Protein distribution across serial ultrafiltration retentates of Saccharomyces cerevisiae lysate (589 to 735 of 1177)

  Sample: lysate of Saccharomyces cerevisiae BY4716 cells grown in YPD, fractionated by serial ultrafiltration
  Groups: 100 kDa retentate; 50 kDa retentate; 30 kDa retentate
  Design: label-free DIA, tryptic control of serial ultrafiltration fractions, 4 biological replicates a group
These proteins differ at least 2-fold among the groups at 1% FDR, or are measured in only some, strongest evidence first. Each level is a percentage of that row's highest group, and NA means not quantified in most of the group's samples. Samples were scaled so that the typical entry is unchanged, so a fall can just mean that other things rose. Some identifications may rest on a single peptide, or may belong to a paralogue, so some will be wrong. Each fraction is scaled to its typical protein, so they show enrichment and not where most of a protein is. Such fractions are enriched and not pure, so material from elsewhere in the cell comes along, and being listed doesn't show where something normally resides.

NCR1 (NPC intracellular sterol transporter 1-related protein 1) [Q12200]: 100 kDa retentate = 73, 50 kDa retentate = 100, 30 kDa retentate = 33; ADE13 (Adenylosuccinate lyase) [Q05911]: 100 kDa retentate = 100, 50 kDa retentate = 16, 30 kDa retentate = NA; RTC1 (Restriction of telomere capping protein 1) [Q08281]: 100 kDa retentate = 100, 50 kDa retentate = NA, 30 kDa retentate = 18; NTF2 (Nuclear transport factor 2) [P33331]: 100 kDa retentate = 34, 50 kDa retentate = 53, 30 kDa retentate = 100; ZIM17 (Mitochondrial protein import protein ZIM17) [P42844]: 100 kDa retentate = 35, 50 kDa retentate = 98, 30 kDa retentate = 100; YMR226C (NADP-dependent 3-hydroxy acid dehydrogenase) [Q05016]: 100 kDa retentate = 78, 50 kDa retentate = 100, 30 kDa retentate = 14; ARX1 (Probable metalloprotease ARX1) [Q03862]: 100 kDa retentate = 100, 50 kDa retentate = NA, 30 kDa retentate = 19; NOP6 (Nucleolar protein 6) [Q07623]: 100 kDa retentate = 39, 50 kDa retentate = 100, 30 kDa retentate = 81; BAS1 (Myb-like DNA-binding protein BAS1) [P22035]: 100 kDa retentate = NA, 50 kDa retentate = 19, 30 kDa retentate = 100; ILS1 (Isoleucine--tRNA ligase, cytoplasmic) [P09436]: 100 kDa retentate = 100, 50 kDa retentate = 16, 30 kDa retentate = NA; SPT2 (Protein SPT2) [P06843]: 100 kDa retentate = 27, 50 kDa retentate = 88, 30 kDa retentate = 100; URA6 (Uridylate kinase) [P15700]: 100 kDa retentate = 23, 50 kDa retentate = 32, 30 kDa retentate = 100; MGE1 (GrpE protein homolog, mitochondrial) [P38523]: 100 kDa retentate = 81, 50 kDa retentate = 100, 30 kDa retentate = 39; POL12 (DNA polymerase alpha subunit B) [P38121]: 100 kDa retentate = 32, 50 kDa retentate = 41, 30 kDa retentate = 100; YHR097C (Uncharacterized protein YHR097C) [P38809]: 100 kDa retentate = 31, 50 kDa retentate = 46, 30 kDa retentate = 100; TMA19 (Translationally-controlled tumor protein homolog) [P35691]: 100 kDa retentate = 37, 50 kDa retentate = 83, 30 kDa retentate = 100; GRS1 (Glycine--tRNA ligase 1, mitochondrial) [P38088]: 100 kDa retentate = 100, 50 kDa retentate = 36, 30 kDa retentate = 52; SNU13 (13 kDa ribonucleoprotein-associated protein) [P39990]: 100 kDa retentate = 100, 50 kDa retentate = 20, 30 kDa retentate = 34.
PAM18 (Mitochondrial import inner membrane translocase subunit TIM14) [Q07914]: 100 kDa retentate = 100, 50 kDa retentate = 45, 30 kDa retentate = 32; PRP2 (Pre-mRNA-splicing factor ATP-dependent RNA helicase-like protein PRP2) [P20095]: 100 kDa retentate = NA, 50 kDa retentate = 24, 30 kDa retentate = 100; RPB8 (DNA-directed RNA polymerases I, II, and III subunit RPABC3) [P20436]: 100 kDa retentate = 100, 50 kDa retentate = 23, 30 kDa retentate = 92; CRM1 (Exportin-1) [P30822]: 100 kDa retentate = 100, 50 kDa retentate = 44, 30 kDa retentate = 25; GCN1 (eIF-2-alpha kinase activator GCN1) [P33892]: 100 kDa retentate = 100, 50 kDa retentate = 49, 30 kDa retentate = 29; SKO1 (CRE-binding bZIP protein SKO1) [Q02100]: 100 kDa retentate = 36, 50 kDa retentate = 74, 30 kDa retentate = 100; THO1 (Protein THO1) [P40040]: 100 kDa retentate = 41, 50 kDa retentate = 81, 30 kDa retentate = 100; CIS3 (Cell wall mannoprotein CIS3) [P47001]: 100 kDa retentate = 18, 50 kDa retentate = 100, 30 kDa retentate = 60; SRP68 (Signal recognition particle subunit SRP68) [P38687]: 100 kDa retentate = 100, 50 kDa retentate = 19, 30 kDa retentate = 49; SSA1 (Heat shock protein SSA1) [P10591]: 100 kDa retentate = 57, 50 kDa retentate = 100, 30 kDa retentate = 34; ENT1 (Epsin-1) [Q12518]: 100 kDa retentate = 39, 50 kDa retentate = 55, 30 kDa retentate = 100; ISA2 (Iron-sulfur assembly protein 2) [Q12425]: 100 kDa retentate = 23, 50 kDa retentate = 44, 30 kDa retentate = 100; TOM20 (Mitochondrial import receptor subunit TOM20) [P35180]: 100 kDa retentate = 100, 50 kDa retentate = 18, 30 kDa retentate = 27; NUP53 (Nucleoporin NUP53) [Q03790]: 100 kDa retentate = 36, 50 kDa retentate = 46, 30 kDa retentate = 100; FET3 (Iron transport multicopper oxidase FET3) [P38993]: 100 kDa retentate = 100, 50 kDa retentate = 15, 30 kDa retentate = 34; CWC24 (Pre-mRNA-splicing factor CWC24) [P53769]: 100 kDa retentate = NA, 50 kDa retentate = 30, 30 kDa retentate = 100; SIR4 (Regulatory protein SIR4) [P11978]: 100 kDa retentate = 29, 50 kDa retentate = 49, 30 kDa retentate = 100; RPC40 (DNA-directed RNA polymerases I and III subunit RPAC1) [P07703]: 100 kDa retentate = 100, 50 kDa retentate = 30, 30 kDa retentate = 27.
LAT1 (Dihydrolipoyllysine-residue acetyltransferase component of pyruvate dehydrogenase complex, mitochondrial) [P12695]: 100 kDa retentate = 100, 50 kDa retentate = 51, 30 kDa retentate = 41; LSM3 (LSM complex subunit LSM3) [P57743]: 100 kDa retentate = 100, 50 kDa retentate = 78, 30 kDa retentate = 31; FHL1 (Pre-rRNA-processing protein FHL1) [P39521]: 100 kDa retentate = 25, 50 kDa retentate = 100, 30 kDa retentate = 46; GPH1 (Glycogen phosphorylase) [P06738]: 100 kDa retentate = 100, 50 kDa retentate = 42, 30 kDa retentate = 18; HOM6 (Homoserine dehydrogenase) [P31116]: 100 kDa retentate = 63, 50 kDa retentate = 100, 30 kDa retentate = 9; MMF1 (Protein MMF1, mitochondrial) [P40185]: 100 kDa retentate = 35, 50 kDa retentate = 100, 30 kDa retentate = 92; YFR016C (Uncharacterized protein YFR016C) [P43597]: 100 kDa retentate = 100, 50 kDa retentate = 72, 30 kDa retentate = 39; TRP2 (Anthranilate synthase component 1) [P00899]: 100 kDa retentate = 100, 50 kDa retentate = 70, 30 kDa retentate = 15; ENP2 (Ribosome biogenesis protein ENP2) [P48234]: 100 kDa retentate = 29, 50 kDa retentate = 100, 30 kDa retentate = 88; CAB3 (Coenzyme A biosynthesis protein 3) [P36076]: 100 kDa retentate = 32, 50 kDa retentate = 34, 30 kDa retentate = 100; GRX2 (Glutaredoxin-2) [P17695]: 100 kDa retentate = 36, 50 kDa retentate = 51, 30 kDa retentate = 100; YCL042W (Putative uncharacterized protein YCL042W) [P25572]: 100 kDa retentate = 100, 50 kDa retentate = 65, 30 kDa retentate = 31; NOP4 (Nucleolar protein 4) [P37838]: 100 kDa retentate = 100, 50 kDa retentate = 41, 30 kDa retentate = 20; RIB3 (3,4-dihydroxy-2-butanone 4-phosphate synthase) [Q99258]: 100 kDa retentate = 32, 50 kDa retentate = 100, 30 kDa retentate = 64; CCT7 (T-complex protein 1 subunit eta) [P42943]: 100 kDa retentate = 100, 50 kDa retentate = 43, 30 kDa retentate = 36; SBH1 (Protein transport protein SBH1) [P52870]: 100 kDa retentate = 100, 50 kDa retentate = 32, 30 kDa retentate = NA; TY1A-ML1 (Transposon Ty1-ML1 Gag polyprotein) [Q04706]: 100 kDa retentate = 100, 50 kDa retentate = 30, 30 kDa retentate = 47; VMA13 (V-type proton ATPase subunit H) [P41807]: 100 kDa retentate = 100, 50 kDa retentate = 30, 30 kDa retentate = 31.
DDR48 (Stress protein DDR48) [P18899]: 100 kDa retentate = 23, 50 kDa retentate = 28, 30 kDa retentate = 100; SCW4 (Probable family 17 glucosidase SCW4) [P53334]: 100 kDa retentate = 31, 50 kDa retentate = 100, 30 kDa retentate = 51; YAP1802 (Clathrin coat assembly protein AP180B) [P53309]: 100 kDa retentate = 37, 50 kDa retentate = 31, 30 kDa retentate = 100; NUP57 (Nucleoporin NUP57) [P48837]: 100 kDa retentate = 100, 50 kDa retentate = 67, 30 kDa retentate = 40; TMA46 (Translation machinery-associated protein 46) [Q12000]: 100 kDa retentate = 64, 50 kDa retentate = 33, 30 kDa retentate = 100; GRX3 (Monothiol glutaredoxin-3) [Q03835]: 100 kDa retentate = 34, 50 kDa retentate = 72, 30 kDa retentate = 100; DUT1 (Deoxyuridine 5'-triphosphate nucleotidohydrolase) [P33317]: 100 kDa retentate = 39, 50 kDa retentate = 100, 30 kDa retentate = 34; AIM21 (Altered inheritance of mitochondria protein 21) [P40563]: 100 kDa retentate = 41, 50 kDa retentate = 100, 30 kDa retentate = 52; TUP1 (General transcriptional corepressor TUP1) [P16649]: 100 kDa retentate = 84, 50 kDa retentate = 100, 30 kDa retentate = 40; TAH1 (TPR repeat-containing protein associated with Hsp90) [P25638]: 100 kDa retentate = 32, 50 kDa retentate = 48, 30 kDa retentate = 100; RPN11 (Ubiquitin carboxyl-terminal hydrolase RPN11) [P43588]: 100 kDa retentate = 100, 50 kDa retentate = 55, 30 kDa retentate = 34; CCT6 (T-complex protein 1 subunit zeta) [P39079]: 100 kDa retentate = 100, 50 kDa retentate = 36, 30 kDa retentate = 72; CDC33 (Eukaryotic translation initiation factor 4E) [P07260]: 100 kDa retentate = 100, 50 kDa retentate = 75, 30 kDa retentate = 38; SEC3 (Exocyst complex component SEC3) [P33332]: 100 kDa retentate = 51, 50 kDa retentate = 21, 30 kDa retentate = 100; YCR051W (Ankyrin repeat-containing protein YCR051W) [P25631]: 100 kDa retentate = 41, 50 kDa retentate = 81, 30 kDa retentate = 100; WWM1 (WW domain-containing protein WWM1) [P43582]: 100 kDa retentate = 31, 50 kDa retentate = 49, 30 kDa retentate = 100; LSO1 (Protein LSO1) [Q3E827]: 100 kDa retentate = 100, 50 kDa retentate = NA, 30 kDa retentate = 17; ZDS2 (Protein ZDS2) [P54786]: 100 kDa retentate = 33, 50 kDa retentate = 76, 30 kDa retentate = 100.
SIS2 (Phosphopantothenoylcysteine decarboxylase subunit SIS2) [P36024]: 100 kDa retentate = 39, 50 kDa retentate = 58, 30 kDa retentate = 100; GUA1 (GMP synthase [glutamine-hydrolyzing]) [P38625]: 100 kDa retentate = 97, 50 kDa retentate = 100, 30 kDa retentate = 16; HRB1 (Serine/arginine (SR)-type shuttling mRNA binding protein HRB1) [P38922]: 100 kDa retentate = 39, 50 kDa retentate = 75, 30 kDa retentate = 100; KGD2 (Dihydrolipoyllysine-residue succinyltransferase component of 2-oxoglutarate dehydrogenase complex, mitochondrial) [P19262]: 100 kDa retentate = 100, 50 kDa retentate = 80, 30 kDa retentate = 36; NOT5 (General negative regulator of transcription subunit 5) [Q12514]: 100 kDa retentate = 35, 50 kDa retentate = 48, 30 kDa retentate = 100; VHS3 (Phosphopantothenoylcysteine decarboxylase subunit VHS3) [Q08438]: 100 kDa retentate = 37, 50 kDa retentate = 42, 30 kDa retentate = 100; SFA1 (S-(hydroxymethyl)glutathione dehydrogenase) [P32771]: 100 kDa retentate = 63, 50 kDa retentate = 100, 30 kDa retentate = 14; CUB1 (Cu(2+) suppressing and bleomycin sensitive protein 1) [Q08977]: 100 kDa retentate = 94, 50 kDa retentate = 100, 30 kDa retentate = 37; FCF2 (rRNA-processing protein FCF2) [Q12035]: 100 kDa retentate = 36, 50 kDa retentate = 29, 30 kDa retentate = 100; FCY1 (Cytosine deaminase) [Q12178]: 100 kDa retentate = 23, 50 kDa retentate = 76, 30 kDa retentate = 100; NOC3 (Nucleolar complex-associated protein 3) [Q07896]: 100 kDa retentate = 22, 50 kDa retentate = 100, 30 kDa retentate = 18; PYP1 (Polyol phosphate phosphatase PYP1) [P53981]: 100 kDa retentate = 25, 50 kDa retentate = 43, 30 kDa retentate = 100; STB1 (Protein STB1) [P42845]: 100 kDa retentate = NA, 50 kDa retentate = 30, 30 kDa retentate = 100; SLY1 (Protein SLY1) [P22213]: 100 kDa retentate = 29, 50 kDa retentate = 93, 30 kDa retentate = 100; KRS1 (Lysine--tRNA ligase, cytoplasmic) [P15180]: 100 kDa retentate = 100, 50 kDa retentate = 41, 30 kDa retentate = 78; PRS3 (Ribose-phosphate pyrophosphokinase 3) [P38689]: 100 kDa retentate = 100, 50 kDa retentate = NA, 30 kDa retentate = 14; NPR1 (Nitrogen permease reactivator protein) [P22211]: 100 kDa retentate = 40, 50 kDa retentate = 72, 30 kDa retentate = 100; ATP3 (ATP synthase subunit gamma, mitochondrial) [P38077]: 100 kDa retentate = 100, 50 kDa retentate = NA, 30 kDa retentate = 34.
LEO1 (RNA polymerase-associated protein LEO1) [P38439]: 100 kDa retentate = 69, 50 kDa retentate = 100, 30 kDa retentate = 40; CAB4 (Phosphopantetheine adenylyltransferase) [P53332]: 100 kDa retentate = 16, 50 kDa retentate = 55, 30 kDa retentate = 100; YGL242C (Ankyrin repeat-containing protein YGL242C) [P53066]: 100 kDa retentate = 37, 50 kDa retentate = 100, 30 kDa retentate = 85; RGI1 (Respiratory growth induced protein 1) [P40043]: 100 kDa retentate = 100, 50 kDa retentate = 28, 30 kDa retentate = 39; ILV3 (Dihydroxy-acid dehydratase, mitochondrial) [P39522]: 100 kDa retentate = NA, 50 kDa retentate = 100, 30 kDa retentate = 17; WTM1 (Transcriptional modulator WTM1) [Q12363]: 100 kDa retentate = 62, 50 kDa retentate = 100, 30 kDa retentate = 31; TCO89 (Target of rapamycin complex 1 subunit TCO89) [Q08921]: 100 kDa retentate = 38, 50 kDa retentate = 62, 30 kDa retentate = 100; MAM33 (Mitochondrial acidic protein MAM33) [P40513]: 100 kDa retentate = 100, 50 kDa retentate = 42, 30 kDa retentate = 28; POL1 (DNA polymerase alpha catalytic subunit A) [P13382]: 100 kDa retentate = 36, 50 kDa retentate = 78, 30 kDa retentate = 100; PDB1 (Pyruvate dehydrogenase E1 component subunit beta, mitochondrial) [P32473]: 100 kDa retentate = 100, 50 kDa retentate = 30, 30 kDa retentate = 33; KAP123 (Importin subunit beta-4) [P40069]: 100 kDa retentate = 100, 50 kDa retentate = 27, 30 kDa retentate = 29; YBL028C (UPF0642 protein YBL028C) [P38202]: 100 kDa retentate = 100, 50 kDa retentate = 30, 30 kDa retentate = 34; ILV2 (Acetolactate synthase catalytic subunit, mitochondrial) [P07342]: 100 kDa retentate = 71, 50 kDa retentate = 23, 30 kDa retentate = 100; DAL81 (Transcriptional activator protein DAL81) [P21657]: 100 kDa retentate = 28, 50 kDa retentate = 47, 30 kDa retentate = 100; ENT3 (Epsin-3) [P47160]: 100 kDa retentate = 39, 50 kDa retentate = 83, 30 kDa retentate = 100; YAH1 (Adrenodoxin homolog, mitochondrial) [Q12184]: 100 kDa retentate = 27, 50 kDa retentate = 68, 30 kDa retentate = 100; FMP46 (Putative redox protein FMP46, mitochondrial) [P36141]: 100 kDa retentate = 35, 50 kDa retentate = 40, 30 kDa retentate = 100; ABP1 (Actin-binding protein) [P15891]: 100 kDa retentate = 41, 50 kDa retentate = 100, 30 kDa retentate = 43.
GCS1 (ADP-ribosylation factor GTPase-activating protein GCS1) [P35197]: 100 kDa retentate = 41, 50 kDa retentate = 53, 30 kDa retentate = 100; MIX23 (Mitochondrial intermembrane space cysteine motif-containing protein MIX23) [P38162]: 100 kDa retentate = 37, 50 kDa retentate = 59, 30 kDa retentate = 100; NTC20 (Pre-mRNA-splicing factor NTC20) [P38302]: 100 kDa retentate = 27, 50 kDa retentate = 36, 30 kDa retentate = 100; IMH1 (Golgin IMH1) [Q06704]: 100 kDa retentate = 42, 50 kDa retentate = 66, 30 kDa retentate = 100; TRP3 (Multifunctional tryptophan biosynthesis protein) [P00937]: 100 kDa retentate = 100, 50 kDa retentate = 94, 30 kDa retentate = 23; RVB1 (RuvB-like protein 1) [Q03940]: 100 kDa retentate = 100, 50 kDa retentate = 42, 30 kDa retentate = 39; COP1 (Coatomer subunit alpha) [P53622]: 100 kDa retentate = 100, 50 kDa retentate = 52, 30 kDa retentate = 32; CTR1 (Copper transport protein CTR1) [P49573]: 100 kDa retentate = 100, 50 kDa retentate = 21, 30 kDa retentate = 40; TAT1 (Valine/tyrosine/tryptophan amino-acid permease 1) [P38085]: 100 kDa retentate = 100, 50 kDa retentate = 27, 30 kDa retentate = 27; MBF1 (Multiprotein-bridging factor 1) [O14467]: 100 kDa retentate = 36, 50 kDa retentate = 62, 30 kDa retentate = 100; RPB3 (DNA-directed RNA polymerase II subunit RPB3) [P16370]: 100 kDa retentate = 100, 50 kDa retentate = 27, 30 kDa retentate = NA; LRP1 (Exosome complex protein LRP1) [P38801]: 100 kDa retentate = 31, 50 kDa retentate = 43, 30 kDa retentate = 100; ADK1 (Adenylate kinase) [P07170]: 100 kDa retentate = 34, 50 kDa retentate = 76, 30 kDa retentate = 100; NOB1 (20S-pre-rRNA D-site endonuclease NOB1) [Q08444]: 100 kDa retentate = 100, 50 kDa retentate = 42, 30 kDa retentate = 18; GLC8 (Protein GLC8) [P41818]: 100 kDa retentate = 41, 50 kDa retentate = 100, 30 kDa retentate = 79; REE1 (Regulation of enolase protein 1) [P40893]: 100 kDa retentate = 19, 50 kDa retentate = 66, 30 kDa retentate = 100; LPD1 (Dihydrolipoyl dehydrogenase, mitochondrial) [P09624]: 100 kDa retentate = 78, 50 kDa retentate = 100, 30 kDa retentate = 26; iRT-Kit_WR_fusion: 100 kDa retentate = 100, 50 kDa retentate = 86, 30 kDa retentate = 26.
YGR054W (Eukaryotic translation initiation factor 2A) [P53235]: 100 kDa retentate = 41, 50 kDa retentate = 38, 30 kDa retentate = 100; CBF1 (Centromere-binding protein 1) [P17106]: 100 kDa retentate = 38, 50 kDa retentate = 73, 30 kDa retentate = 100; TOM22 (Mitochondrial import receptor subunit TOM22) [P49334]: 100 kDa retentate = 83, 50 kDa retentate = 100, 30 kDa retentate = 30; RBL2 (Tubulin-specific chaperone A) [P48606]: 100 kDa retentate = 38, 50 kDa retentate = 66, 30 kDa retentate = 100; SPA2 (Protein SPA2) [P23201]: 100 kDa retentate = 37, 50 kDa retentate = 80, 30 kDa retentate = 100; SSP120 (Protein SSP120) [P39931]: 100 kDa retentate = 100, 50 kDa retentate = 62, 30 kDa retentate = 33; RPT5 (26S proteasome regulatory subunit 6A) [P33297]: 100 kDa retentate = 100, 50 kDa retentate = 55, 30 kDa retentate = 42; SWH1 (Oxysterol-binding protein homolog 1) [P35845]: 100 kDa retentate = 100, 50 kDa retentate = NA, 30 kDa retentate = 28; YBL036C (Pyridoxal phosphate homeostasis protein) [P38197]: 100 kDa retentate = 24, 50 kDa retentate = 37, 30 kDa retentate = 100; MAM3 (Protein MAM3) [Q12296]: 100 kDa retentate = 38, 50 kDa retentate = 59, 30 kDa retentate = 100; KTR4 (Probable mannosyltransferase KTR4) [P38131]: 100 kDa retentate = 100, 50 kDa retentate = 18, 30 kDa retentate = NA; MDG1 (Signal transduction protein MDG1) [P53885]: 100 kDa retentate = 32, 50 kDa retentate = 90, 30 kDa retentate = 100; RLP24 (Ribosome biogenesis protein RLP24) [Q07915]: 100 kDa retentate = 100, 50 kDa retentate = 34, 30 kDa retentate = 44; SSC1 (Import motor subunit, mitochondrial) [P0CS90]: 100 kDa retentate = 54, 50 kDa retentate = 100, 30 kDa retentate = 32; SUI1 (Eukaryotic translation initiation factor eIF-1) [P32911]: 100 kDa retentate = 38, 50 kDa retentate = 59, 30 kDa retentate = 100; TFG1 (Transcription initiation factor IIF subunit alpha) [P41895]: 100 kDa retentate = 39, 50 kDa retentate = 58, 30 kDa retentate = 100; RHO5 (GTP-binding protein RHO5) [P53879]: 100 kDa retentate = 32, 50 kDa retentate = 100, 30 kDa retentate = 85; TPS1 (Alpha,alpha-trehalose-phosphate synthase [UDP-forming] 56 kDa subunit) [Q00764]: 100 kDa retentate = 100, 50 kDa retentate = NA, 30 kDa retentate = 17.
YOR283W (Broad-specificity phosphatase YOR283W) [Q12040]: 100 kDa retentate = 16, 50 kDa retentate = 40, 30 kDa retentate = 100; SPT15 (TATA-box-binding protein) [P13393]: 100 kDa retentate = 100, 50 kDa retentate = 27, 30 kDa retentate = 55; VRP1 (Verprolin) [P37370]: 100 kDa retentate = 44, 50 kDa retentate = 100, 30 kDa retentate = 43.